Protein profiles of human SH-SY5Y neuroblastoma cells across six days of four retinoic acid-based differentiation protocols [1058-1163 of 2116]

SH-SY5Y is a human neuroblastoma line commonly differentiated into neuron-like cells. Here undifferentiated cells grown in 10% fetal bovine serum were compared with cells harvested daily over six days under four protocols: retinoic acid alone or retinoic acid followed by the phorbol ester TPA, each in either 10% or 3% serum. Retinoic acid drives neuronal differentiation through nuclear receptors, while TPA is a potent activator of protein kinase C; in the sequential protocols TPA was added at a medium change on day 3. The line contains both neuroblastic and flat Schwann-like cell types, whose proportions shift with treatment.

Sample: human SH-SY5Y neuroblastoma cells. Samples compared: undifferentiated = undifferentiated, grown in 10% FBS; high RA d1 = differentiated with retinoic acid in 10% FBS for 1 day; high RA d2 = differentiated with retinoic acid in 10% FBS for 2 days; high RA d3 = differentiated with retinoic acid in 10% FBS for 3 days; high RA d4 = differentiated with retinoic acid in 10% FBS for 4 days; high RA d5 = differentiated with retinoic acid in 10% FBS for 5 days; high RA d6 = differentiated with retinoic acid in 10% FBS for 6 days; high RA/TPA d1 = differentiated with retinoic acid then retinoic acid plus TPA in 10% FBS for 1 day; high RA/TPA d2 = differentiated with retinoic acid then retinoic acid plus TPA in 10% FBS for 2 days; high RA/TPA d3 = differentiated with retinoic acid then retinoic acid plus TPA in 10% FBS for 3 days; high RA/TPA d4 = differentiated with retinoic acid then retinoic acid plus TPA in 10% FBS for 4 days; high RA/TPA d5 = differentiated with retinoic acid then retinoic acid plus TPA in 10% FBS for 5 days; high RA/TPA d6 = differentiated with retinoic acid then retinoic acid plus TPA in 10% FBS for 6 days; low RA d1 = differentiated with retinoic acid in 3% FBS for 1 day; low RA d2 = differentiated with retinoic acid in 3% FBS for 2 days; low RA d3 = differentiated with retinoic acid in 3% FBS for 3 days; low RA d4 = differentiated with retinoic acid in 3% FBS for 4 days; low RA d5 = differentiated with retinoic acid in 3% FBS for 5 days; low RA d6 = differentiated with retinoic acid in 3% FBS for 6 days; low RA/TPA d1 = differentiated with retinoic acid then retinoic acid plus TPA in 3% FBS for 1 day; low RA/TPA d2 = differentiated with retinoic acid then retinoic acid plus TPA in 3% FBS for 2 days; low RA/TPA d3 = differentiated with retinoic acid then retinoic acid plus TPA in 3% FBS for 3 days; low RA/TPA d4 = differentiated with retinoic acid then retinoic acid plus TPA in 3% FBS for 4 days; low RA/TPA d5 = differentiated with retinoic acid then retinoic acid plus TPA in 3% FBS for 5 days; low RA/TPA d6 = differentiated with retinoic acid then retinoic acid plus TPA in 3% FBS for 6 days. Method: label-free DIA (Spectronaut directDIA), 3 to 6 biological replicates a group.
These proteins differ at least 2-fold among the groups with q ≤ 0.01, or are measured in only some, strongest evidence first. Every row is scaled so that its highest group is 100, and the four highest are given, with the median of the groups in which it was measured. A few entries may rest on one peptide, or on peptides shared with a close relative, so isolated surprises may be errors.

Bromodomain-containing protein 1 (BRD1); high RA d1 (100), high RA d5 (94), low RA d6 (90), low RA d1 (84), median of 25 (60)
Tetraspanin-6 (TSPAN6); high RA d2 (100), high RA d1 (80), low RA d1 (73), low RA d6 (63), median of 25 (50)
Succinate-semialdehyde dehydrogenase, mitochondrial (ALDH5A1); high RA d6 (100), high RA/TPA d6 (92), low RA/TPA d6 (92), low RA d6 (91), median of 25 (77)
Protein GPR107 (GPR107); high RA d6 (100), high RA d5 (89), high RA/TPA d6 (80), low RA d3 (78), median of 25 (56)
Baculoviral IAP repeat-containing protein 5 (BIRC5); high RA/TPA d1 (100), high RA d1 (75), low RA d4 (65), undifferentiated (64), median of 25 (43)
ESF1 homolog (ESF1); undifferentiated (100), high RA d4 (75), high RA d1 (74), low RA d1 (72), median of 25 (53)
RNA-binding protein 5 (RBM5); high RA d5 (100), high RA/TPA d4 (94), low RA/TPA d4 (94), high RA d4 (92), median of 25 (71)
AP-1 complex subunit gamma-like 2 (AP1G2); low RA/TPA d6 (100), high RA/TPA d5 (98), low RA/TPA d5 (91), high RA/TPA d6 (91), median of 25 (48)
Tripeptidyl-peptidase 1 (TPP1); high RA d6 (100), high RA/TPA d6 (95), low RA/TPA d6 (93), high RA d4 (86), median of 25 (68)
Ribosomal RNA small subunit methyltransferase NEP1 (EMG1); low RA d1 (100), undifferentiated (87), high RA d1 (86), high RA d3 (79), median of 25 (67)
Apoptosis regulator BAX (BAX); low RA d6 (100), high RA/TPA d6 (96), high RA d6 (94), high RA d5 (90), median of 25 (69)
KH domain-containing, RNA-binding, signal transduction-associated protein 3 (KHDRBS3); high RA/TPA d5 (100), high RA/TPA d6 (95), high RA d5 (88), high RA/TPA d4 (74), median of 25 (58)
DNA-3-methyladenine glycosylase (MPG); high RA/TPA d6 (100), high RA d3 (85), high RA/TPA d5 (81), high RA d5 (77), median of 25 (61)
Ras-related protein Rab-8B (RAB8B); high RA d3 (100), high RA d6 (78), low RA d3 (72), low RA d5 (62), median of 25 (41)
Band 4.1-like protein 5 (EPB41L5); low RA d3 (100), high RA/TPA d3 (86), low RA d5 (84), high RA d6 (81), median of 25 (68)
Centrosomal protein of 44 kDa (CEP44); undifferentiated (100), high RA/TPA d6 (91), low RA/TPA d6 (83), high RA/TPA d5 (82), median of 25 (64)
Adenylyl cyclase-associated protein 2 (CAP2); low RA/TPA d6 (100), low RA d4 (96), low RA d5 (95), low RA/TPA d4 (93), median of 25 (70)
Leucine-rich repeat flightless-interacting protein 1 (LRRFIP1); high RA/TPA d4 (100), low RA/TPA d4 (87), high RA/TPA d5 (84), low RA/TPA d5 (74), median of 25 (59)
Netrin receptor UNC5C (UNC5C); low RA d6 (100), high RA d5 (94), high RA d6 (94), low RA d5 (93), median of 25 (58)
NADPH-dependent 3-demethoxyubiquinone 3-hydroxylase, mitochondrial (COQ7); low RA/TPA d1 (100), low RA d1 (93), high RA d3 (90), high RA d4 (83), median of 25 (63)
Transferrin receptor protein 1 (TFRC); undifferentiated (100), low RA/TPA d4 (93), low RA/TPA d5 (88), low RA d1 (88), median of 25 (78)
Deoxyuridine 5'-triphosphate nucleotidohydrolase, mitochondrial (DUT); undifferentiated (100), high RA/TPA d1 (96), high RA d1 (92), low RA d4 (92), median of 25 (76)
Serine/threonine-protein kinase DCLK1 (DCLK1); high RA/TPA d6 (100), low RA/TPA d6 (87), high RA/TPA d5 (75), low RA/TPA d5 (64), median of 25 (46)
Plexin-A4 (PLXNA4); low RA d6 (100), low RA/TPA d3 (84), low RA d5 (80), low RA d3 (80), median of 24 (53)
Estrogen-related receptor gamma (ESRRG); high RA/TPA d2 (100), low RA/TPA d1 (81), undifferentiated (77), high RA d5 (70), median of 23 (46)
Methyl-CpG-binding domain protein 3 (MBD3); undifferentiated (100), high RA d1 (92), low RA d1 (84), high RA d2 (77), median of 25 (62)
Serine-protein kinase ATM (ATM); low RA d6 (100), low RA d2 (74), high RA d2 (65), high RA/TPA d5 (61), median of 25 (50)
Ras-related protein Rab-6B (RAB6B); low RA d6 (100), low RA d5 (98), high RA d4 (88), high RA/TPA d6 (86), median of 25 (67)
Splicing factor C9orf78 (C9orf78); undifferentiated (100), high RA d1 (95), high RA/TPA d1 (81), low RA d1 (80), median of 25 (56)
DNA topoisomerase 1 (TOP1); undifferentiated (100), low RA/TPA d4 (86), high RA/TPA d4 (82), high RA/TPA d6 (81), median of 25 (61)
Neuroligin-3 (NLGN3); high RA d6 (100), low RA d5 (99), high RA/TPA d3 (99), low RA d3 (87), median of 22 (62)
N(4)-(beta-N-acetylglucosaminyl)-L-asparaginase (AGA); low RA/TPA d1 (100), low RA/TPA d6 (86), low RA/TPA d5 (80), high RA/TPA d5 (75), median of 25 (52)
Cyclin-dependent kinase 9 (CDK9); high RA d3 (100), high RA/TPA d6 (95), high RA/TPA d5 (89), high RA d5 (82), median of 25 (63)
Low molecular weight phosphotyrosine protein phosphatase (ACP1); undifferentiated (100), low RA d1 (89), low RA d4 (88), low RA/TPA d1 (87), median of 25 (71)
Four and a half LIM domains protein 1 (FHL1); undifferentiated (100), high RA/TPA d5 (97), high RA/TPA d6 (95), low RA/TPA d6 (92), median of 25 (68)
HEAT repeat-containing protein 1 (HEATR1); high RA d5 (100), high RA d1 (89), high RA d6 (88), high RA/TPA d6 (88), median of 25 (64)
Guanine nucleotide-binding protein G(I)/G(S)/G(O) subunit gamma-10 (GNG10); low RA d5 (100), low RA d1 (97), high RA/TPA d1 (83), low RA/TPA d1 (82), median of 24 (44)
Nicotinamide phosphoribosyltransferase (NAMPT); high RA/TPA d4 (100), low RA/TPA d4 (85), high RA d3 (84), high RA/TPA d6 (82), median of 25 (73)
Myb-binding protein 1A (MYBBP1A); undifferentiated (100), high RA d5 (89), high RA/TPA d6 (85), high RA d6 (83), median of 25 (61)
Growth hormone-inducible transmembrane protein (GHITM); high RA d3 (100), high RA d1 (47), low RA d1 (43), high RA/TPA d2 (39), median of 25 (30)
Vitamin K epoxide reductase complex subunit 1 (VKORC1); high RA d3 (100), high RA d6 (61), high RA/TPA d6 (55), low RA d3 (40), median of 25 (25)
DNA-binding protein RFX5 (RFX5); high RA/TPA d6 (100), high RA/TPA d5 (97), high RA d5 (77), low RA/TPA d6 (73), median of 25 (58)
RNA 3'-terminal phosphate cyclase-like protein (RCL1); high RA d5 (100), high RA/TPA d5 (86), high RA d6 (85), high RA d1 (84), median of 25 (63)
cAMP-dependent protein kinase catalytic subunit alpha (PRKACA); high RA d6 (100), low RA d6 (99), high RA d3 (93), high RA d5 (83), median of 25 (68)
Neuroguidin (NGDN); high RA d1 (100), low RA d1 (92), undifferentiated (91), high RA d5 (81), median of 25 (59)
Phospholipid-transporting ATPase IG (ATP11C); high RA d3 (100), high RA d1 (87), undifferentiated (87), high RA d6 (83), median of 25 (67)
NADH dehydrogenase [ubiquinone] iron-sulfur protein 7, mitochondrial (NDUFS7); high RA d6 (100), low RA d3 (72), low RA d6 (72), high RA/TPA d2 (70), median of 25 (56)
Prolyl 4-hydroxylase subunit alpha-2 (P4HA2); low RA d2 (100), high RA/TPA d2 (98), high RA d2 (91), low RA/TPA d1 (89), median of 25 (70)
Guanine nucleotide-binding protein G(o) subunit alpha (GNAO1); high RA d6 (100), high RA d3 (96), low RA d3 (89), low RA d1 (86), median of 25 (68)
Sorting nexin-19 (SNX19); low RA d6 (100), high RA d6 (89), high RA d5 (82), high RA d4 (79), median of 24 (53)
CD151 antigen (CD151); high RA d6 (100), high RA d5 (86), low RA d6 (73), high RA/TPA d2 (64), median of 25 (52)
Retinoid-inducible serine carboxypeptidase (SCPEP1); high RA d6 (100), low RA d6 (91), high RA/TPA d5 (91), high RA/TPA d6 (87), median of 25 (74)
Endophilin-B1 (SH3GLB1); high RA/TPA d5 (100), high RA/TPA d6 (98), high RA/TPA d4 (87), low RA/TPA d6 (83), median of 25 (66)
Tubulin beta-4B chain (TUBB4B); low RA d5 (100), low RA d3 (95), low RA/TPA d2 (94), low RA/TPA d3 (94), median of 25 (74)
ATP-dependent DNA helicase DDX31 (DDX31); undifferentiated (100), high RA d5 (79), high RA d1 (76), high RA d4 (75), median of 25 (53)
DNA-directed RNA polymerases I and III subunit RPAC1 (POLR1C); high RA d1 (100), low RA d1 (99), low RA/TPA d1 (95), undifferentiated (94), median of 25 (69)
Transcriptional repressor CTCF (CTCF); low RA/TPA d6 (100), high RA d4 (66), low RA d2 (63), high RA d3 (63), median of 25 (35)
Signal peptide peptidase-like 2A (SPPL2A); low RA/TPA d1 (100), undifferentiated (96), low RA d5 (79), high RA/TPA d1 (74), median of 25 (58)
Large ribosomal subunit protein eL39 (RPL39/RPL39P5); undifferentiated (100), high RA/TPA d2 (92), low RA/TPA d2 (90), low RA/TPA d1 (86), median of 25 (67)
DNA (cytosine-5)-methyltransferase 3A (DNMT3A); high RA/TPA d5 (100), high RA/TPA d6 (95), low RA d6 (89), high RA d5 (86), median of 25 (63)
Annexin A2 (ANXA2); high RA/TPA d1 (100), high RA/TPA d2 (97), high RA d4 (89), high RA d5 (88), median of 25 (71)
Cytochrome c (CYCS); high RA/TPA d5 (100), low RA d6 (99), high RA/TPA d6 (95), high RA/TPA d4 (78), median of 25 (59)
U3 small nucleolar RNA-associated protein 14 homolog A (UTP14A); undifferentiated (100), low RA d1 (91), high RA d1 (82), high RA d4 (75), median of 25 (62)
Bromodomain adjacent to zinc finger domain protein 1A (BAZ1A); high RA/TPA d5 (100), high RA d1 (59), low RA d1 (56), low RA d6 (52), median of 25 (23)
G protein-coupled receptor kinase 3 (GRK3); undifferentiated (100), high RA d1 (73), low RA d5 (67), high RA d5 (61), median of 21 (36)
ER membrane protein complex subunit 4 (EMC4); high RA d6 (100), high RA d3 (94), low RA d2 (86), high RA/TPA d6 (82), median of 25 (62)
BCL2/adenovirus E1B 19 kDa protein-interacting protein 2 (BNIP2); high RA/TPA d5 (100), low RA/TPA d4 (85), high RA/TPA d4 (77), high RA d4 (67), median of 25 (44)
Dihydrolipoyllysine-residue succinyltransferase component of 2-oxoglutarate dehydrogenase complex, mitochondrial (DLST); high RA d6 (100), high RA/TPA d6 (96), low RA/TPA d6 (94), high RA d4 (90), median of 25 (70)
Protein FAM210A (FAM210A); high RA d3 (100), high RA d6 (99), high RA/TPA d6 (97), high RA d4 (81), median of 25 (66)
Choline/ethanolamine transporter FLVCR1 (FLVCR1); high RA d1 (100), low RA d6 (87), high RA d2 (85), high RA/TPA d1 (85), median of 25 (60)
Choline transporter-like protein 2 (SLC44A2); low RA d6 (100), high RA d6 (80), low RA d5 (67), high RA d3 (66), median of 25 (52)
Bleomycin hydrolase (BLMH); low RA d4 (100), low RA d5 (96), low RA/TPA d4 (93), high RA/TPA d4 (93), median of 25 (79)
Trifunctional enzyme subunit beta, mitochondrial (HADHB); high RA d6 (100), high RA/TPA d6 (85), low RA d6 (82), high RA/TPA d5 (79), median of 25 (62)
Vacuolar fusion protein CCZ1 homolog B (CCZ1B/CCZ1); high RA/TPA d4 (100), undifferentiated (100), high RA/TPA d1 (95), high RA d4 (95), median of 25 (78)
Myocyte-specific enhancer factor 2C (MEF2C); high RA/TPA d4 (100), low RA/TPA d6 (71), high RA/TPA d6 (69), high RA/TPA d5 (68), median of 25 (36)
2-amino-3-ketobutyrate coenzyme A ligase, mitochondrial (GCAT); high RA/TPA d2 (100), high RA d1 (86), low RA/TPA d1 (73), high RA d3 (71), median of 25 (50)
Propionyl-CoA carboxylase alpha chain, mitochondrial (PCCA); low RA/TPA d6 (100), high RA/TPA d6 (99), high RA d6 (94), high RA d4 (94), median of 25 (71)
Calcium-independent phospholipase A2-gamma (PNPLA8); high RA/TPA d6 (100), high RA d6 (98), low RA d3 (94), low RA/TPA d5 (94), median of 25 (77)
Propionyl-CoA carboxylase beta chain, mitochondrial (PCCB); high RA/TPA d6 (100), high RA d6 (99), low RA/TPA d6 (84), low RA/TPA d5 (81), median of 25 (63)
MORF4 family-associated protein 1 (MRFAP1); high RA/TPA d1 (100), low RA/TPA d1 (65), high RA d4 (63), low RA d5 (62), median of 25 (34)
Guanine nucleotide-binding protein subunit alpha-11 (GNA11); high RA d6 (100), low RA d6 (95), low RA d5 (91), high RA d3 (81), median of 25 (66)
Sialin (SLC17A5); high RA d6 (100), low RA d6 (70), high RA/TPA d5 (67), high RA/TPA d6 (65), median of 25 (45)
cAMP-dependent protein kinase inhibitor gamma (PKIG); low RA/TPA d3 (100), low RA/TPA d1 (100), low RA d4 (97), low RA/TPA d5 (93), median of 25 (77)
Transcription intermediary factor 1-alpha (TRIM24); high RA d1 (100), high RA d2 (89), high RA/TPA d5 (81), high RA/TPA d6 (80), median of 25 (69)
Endoplasmic reticulum membrane protein complex subunit 7 (EMC7); low RA/TPA d1 (100), low RA/TPA d3 (69), high RA d3 (67), high RA d4 (66), median of 25 (56)
Acidic leucine-rich nuclear phosphoprotein 32 family member B (ANP32B); undifferentiated (100), high RA d2 (89), high RA d1 (88), high RA/TPA d4 (85), median of 25 (80)
Nuclear ubiquitous casein and cyclin-dependent kinase substrate 1 (NUCKS1); low RA/TPA d4 (100), low RA/TPA d6 (97), high RA/TPA d6 (94), high RA d3 (92), median of 25 (78)
Eukaryotic translation initiation factor 4E-binding protein 1 (EIF4EBP1); high RA/TPA d1 (100), low RA/TPA d1 (98), high RA/TPA d3 (77), undifferentiated (76), median of 25 (56)
Armadillo repeat-containing X-linked protein 1 (ARMCX1); low RA d6 (100), high RA d3 (96), high RA d5 (80), high RA d6 (68), median of 25 (37)
Mitochondrial fission factor (MFF); high RA d6 (100), low RA d5 (80), low RA d3 (80), high RA/TPA d3 (79), median of 25 (62)
ATP synthase peripheral stalk subunit OSCP, mitochondrial (ATP5PO); high RA d6 (100), high RA d4 (88), high RA/TPA d6 (77), high RA/TPA d2 (75), median of 25 (67)
Sphingosine 1-phosphate receptor 2 (S1PR2); high RA d3 (100), low RA d6 (99), high RA d6 (85), low RA d2 (74), median of 22 (53)
Mesencephalic astrocyte-derived neurotrophic factor (MANF); high RA/TPA d5 (100), low RA/TPA d6 (96), low RA/TPA d5 (94), high RA/TPA d6 (88), median of 25 (60)
Guanine nucleotide-binding protein-like 3 (GNL3); undifferentiated (100), high RA d1 (91), high RA/TPA d4 (86), low RA d1 (81), median of 25 (60)
Persulfide dioxygenase ETHE1, mitochondrial (ETHE1); high RA d6 (100), high RA/TPA d6 (96), high RA d4 (95), high RA/TPA d5 (95), median of 25 (71)
Kinectin (KTN1); high RA d6 (100), high RA d3 (86), high RA/TPA d6 (86), high RA d5 (84), median of 25 (68)
17S U2 SnRNP complex component HTATSF1 (HTATSF1); high RA d1 (100), low RA d1 (93), undifferentiated (88), high RA d2 (88), median of 25 (67)
Ras-related protein Rap-2b (RAP2B); high RA d3 (100), high RA d6 (78), low RA d3 (78), low RA d5 (76), median of 25 (53)
Alpha-mannosidase 2C1 (MAN2C1); high RA/TPA d5 (100), high RA/TPA d4 (97), high RA/TPA d6 (90), low RA d6 (87), median of 25 (67)
BTB/POZ domain-containing protein 2 (BTBD2); undifferentiated (100), high RA d1 (98), high RA d4 (89), low RA/TPA d3 (87), median of 25 (71)
Small ribosomal subunit protein mS26 (MRPS26); high RA d6 (100), low RA/TPA d1 (94), high RA d3 (91), high RA d4 (86), median of 25 (69)
Protoporphyrinogen oxidase (PPOX); low RA/TPA d5 (100), high RA d6 (100), high RA/TPA d6 (96), low RA/TPA d6 (95), median of 25 (73)
Mitochondrial antiviral-signaling protein (MAVS); high RA d6 (100), high RA d3 (92), high RA d4 (71), high RA/TPA d5 (68), median of 25 (51)
Large ribosomal subunit protein eL8 (RPL7A); undifferentiated (100), low RA/TPA d1 (81), low RA/TPA d2 (76), high RA/TPA d1 (74), median of 25 (58)
Tubulin--tyrosine ligase-like protein 12 (TTLL12); undifferentiated (100), high RA d3 (90), high RA/TPA d1 (88), low RA/TPA d1 (88), median of 25 (73)
Mannosyl-oligosaccharide glucosidase (MOGS); high RA d3 (100), high RA d6 (95), high RA/TPA d6 (80), low RA d6 (56), median of 25 (31)